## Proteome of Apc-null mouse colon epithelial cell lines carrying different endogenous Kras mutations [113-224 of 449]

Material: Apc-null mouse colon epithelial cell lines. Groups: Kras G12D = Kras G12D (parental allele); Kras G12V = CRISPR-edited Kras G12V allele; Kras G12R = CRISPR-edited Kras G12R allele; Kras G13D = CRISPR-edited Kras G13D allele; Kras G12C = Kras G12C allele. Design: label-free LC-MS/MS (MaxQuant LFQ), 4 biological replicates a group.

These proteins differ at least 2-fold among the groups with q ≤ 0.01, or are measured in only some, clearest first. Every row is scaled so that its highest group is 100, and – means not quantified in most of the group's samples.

gene	description	Kras G12D	Kras G12V	Kras G12R	Kras G13D	Kras G12C
Chchd2	Coiled-coil-helix-coiled-coil-helix domain-containing protein 2	67	45	52	100	39
Ddah1	N(G),N(G)-dimethylarginine dimethylaminohydrolase 1	39	48	97	39	100
Rbpj	Recombining binding protein suppressor of hairless	45	51	89	100	74
Idi1	Isopentenyl-diphosphate Delta-isomerase 1	47	100	30	36	25
Fosl1	Fos-related antigen 1	59	94	100	28	45
Basp1	Brain acid soluble protein 1	56	100	44	56	36
Q91Z58	Uncharacterized protein C6orf132 homolog	53	100	47	50	39
Pyhin1	Pyrin and HIN domain-containing protein 1	100	30	34	–	–
Nbeal2	Neurobeachin-like protein 2	91	45	76	100	92
Tars1	Threonine--tRNA ligase 1, cytoplasmic	83	100	48	52	52
Adgre5	Adhesion G protein-coupled receptor E5	41	100	12	14	19
Rprd1a	Regulation of nuclear pre-mRNA domain-containing protein 1A	33	54	82	78	100
Fermt1	Fermitin family homolog 1	76	35	92	100	83
Rab25	Ras-related protein Rab-25	72	40	67	100	60
Jup	Junction plakoglobin	100	72	43	49	51
Upp1	Uridine phosphorylase 1	62	100	82	21	51
Plau	Urokinase-type plasminogen activator	85	100	37	35	56
Ube2k	Ubiquitin-conjugating enzyme E2 K	69	48	82	100	87
Cnp	2',3'-cyclic-nucleotide 3'-phosphodiesterase	68	25	96	100	69
Shmt2	Serine hydroxymethyltransferase, mitochondrial	55	100	52	49	50
Lsm7	U6 snRNA-associated Sm-like protein LSm7	28	100	97	59	74
Xrcc6	X-ray repair cross-complementing protein 6	23	100	88	88	92
Tacc3	Transforming acidic coiled-coil-containing protein 3	83	44	100	71	78
Tbce	Tubulin-specific chaperone E	100	38	48	24	50
Ndufaf7	Protein arginine methyltransferase NDUFAF7, mitochondrial	61	78	66	100	26
Aars1	Alanine--tRNA ligase, cytoplasmic	74	100	52	51	50
Msto1	Protein misato homolog 1	64	45	81	66	100
Scrn1	Secernin-1	46	21	39	100	37
Nt5c3b	7-methylguanosine phosphate-specific 5'-nucleotidase	33	83	100	82	89
Cth	Cystathionine gamma-lyase	25	100	52	31	45
Tprn	Taperin	66	100	31	48	26
Myo1d	Unconventional myosin-Id	62	100	30	46	39
Agk	Acylglycerol kinase, mitochondrial	22	80	71	100	82
S100a16	Protein S100-A16	34	37	37	48	100
Hmox1	Heme oxygenase 1	100	94	55	34	62
Ociad2	OCIA domain-containing protein 2	31	20	29	100	34
Cdv3	Protein CDV3	84	47	88	100	83
Gdi1	Rab GDP dissociation inhibitor alpha	100	63	50	42	54
Bcar1	Breast cancer anti-estrogen resistance protein 1	100	72	70	43	64
Sdc1	Syndecan-1	100	15	23	64	29
Sqor	Sulfide:quinone oxidoreductase, mitochondrial	100	52	41	44	23
Pdlim5	PDZ and LIM domain protein 5	81	41	85	70	100
Ada	Adenosine deaminase	100	30	58	23	68
Acox1	Peroxisomal acyl-coenzyme A oxidase 1	71	35	100	76	79
Cryz	Quinone oxidoreductase	44	43	76	53	100
Cars1	Cysteine--tRNA ligase, cytoplasmic	85	100	60	61	49
Col18a1	Collagen alpha-1(XVIII) chain	58	39	73	62	100
Aldh3a1	Aldehyde dehydrogenase, dimeric NADP-preferring	100	30	45	30	50
Atp5f1d	ATP synthase F(1) complex subunit delta, mitochondrial	63	90	78	100	29
Prkar2b	cAMP-dependent protein kinase type II-beta regulatory subunit	100	99	64	40	93
Cda	Cytidine deaminase	100	38	46	93	45
Msln	Mesothelin	100	93	65	42	84
L1cam	Neural cell adhesion molecule L1	70	100	35	42	23
Hspb8	Heat shock protein beta-8	46	15	35	86	100
Eif4ebp1	Eukaryotic translation initiation factor 4E-binding protein 1	38	100	50	33	34
Trnt1	CCA tRNA nucleotidyltransferase 1, mitochondrial	51	100	53	54	50
Tns3	Tensin-3	100	85	76	45	80
Rai14	Ankycorbin	71	100	46	53	51
Sumf2	Inactive C-alpha-formylglycine-generating enzyme 2	55	48	79	100	96
Ctsh	Pro-cathepsin H	100	30	91	97	60
Rybp	RING1 and YY1-binding protein	81	100	87	32	91
Slc25a1	Tricarboxylate transport protein, mitochondrial	37	100	35	48	29
Slc4a7	Sodium bicarbonate cotransporter 3	45	100	38	28	41
Fdps	Farnesyl pyrophosphate synthase	54	100	35	26	38
Tomm20	Mitochondrial import receptor subunit TOM20 homolog	21	69	86	100	62
Arpp19	cAMP-regulated phosphoprotein 19	95	42	99	94	100
Cmss1	Protein CMSS1	76	100	77	34	70
Nom1	Nucleolar MIF4G domain-containing protein 1	41	46	80	100	59
Tgm2	Protein-glutamine gamma-glutamyltransferase 2	100	85	16	19	43
Itga5	Integrin alpha-5	100	100	47	37	54
Anxa6	Annexin A6	100	84	52	81	46
Galk1	Galactokinase	42	51	100	91	91
Triobp	TRIO and F-actin-binding protein	48	100	42	57	41
Ptpn23	Tyrosine-protein phosphatase non-receptor type 23	100	46	84	74	78
Cpd	Carboxypeptidase D	97	58	100	65	22
Cav1	Caveolin-1	88	75	41	47	100
Phip	PH-interacting protein	86	44	88	79	100
Bag3	BAG family molecular chaperone regulator 3	76	47	57	96	100
Chka	Choline kinase alpha	48	100	50	36	37
Tnfaip3	Tumor necrosis factor alpha-induced protein 3	63	100	46	36	49
Rbm47	RNA-binding protein 47	49	51	82	100	80
Itgb6	Integrin beta-6	100	35	73	82	98
App	Amyloid-beta precursor protein	48	58	88	100	30
Praf2	PRA1 family protein 2	100	50	41	39	49
Suclg2	Succinate--CoA ligase [GDP-forming] subunit beta, mitochondrial	66	49	97	100	94
Mob1a	MOB kinase activator 1A	61	39	52	29	100
Msmo1	Methylsterol monooxygenase 1	53	100	20	32	23
Tor2a	Torsin-2A	33	19	29	23	100
Yif1b	Protein YIF1B	30	66	76	96	100
Rpia	Ribose-5-phosphate isomerase	82	100	59	59	37
Higd1a	HIG1 domain family member 1A, mitochondrial	46	40	96	73	100
Uchl1	Ubiquitin carboxyl-terminal hydrolase isozyme L1	25	–	61	92	100
Abcb7	Iron-sulfur clusters transporter ABCB7, mitochondrial	87	39	75	100	64
H1-0	Histone H1.0	20	100	33	92	38
Coro2a	Coronin-2A	100	–	19	–	–
Ndufa6	NADH dehydrogenase [ubiquinone] 1 alpha subcomplex subunit 6	73	29	40	67	100
Blnk	B-cell linker protein	100	37	56	81	57
Srpra	Signal recognition particle receptor subunit alpha	88	100	43	46	45
Tuft1	Tuftelin	77	43	100	50	100
Padi1	Protein-arginine deiminase type-1	22	100	22	–	36
Slc1a4	Neutral amino acid transporter A	59	100	39	47	35
Cul2	Cullin-2	100	21	74	86	56
Uap1l1	UDP-N-acetylhexosamine pyrophosphorylase-like protein 1	73	88	63	100	47
Gsn	Gelsolin	100	74	53	54	48
Micall2	MICAL-like protein 2	64	26	53	100	52
Cnn2	Calponin-2	100	61	77	48	94
Ssna1	Microtubule nucleation factor SSNA1	39	100	41	57	45
Cd63	CD63 antigen	60	100	32	36	37
Adgrg1	Adhesion G-protein coupled receptor G1	100	51	–	33	–
Syk	Tyrosine-protein kinase SYK	100	48	55	64	60
Luc7l2	Putative RNA-binding protein Luc7-like 2	50	71	75	100	30
Pcbd1	Pterin-4-alpha-carbinolamine dehydratase	28	25	36	59	100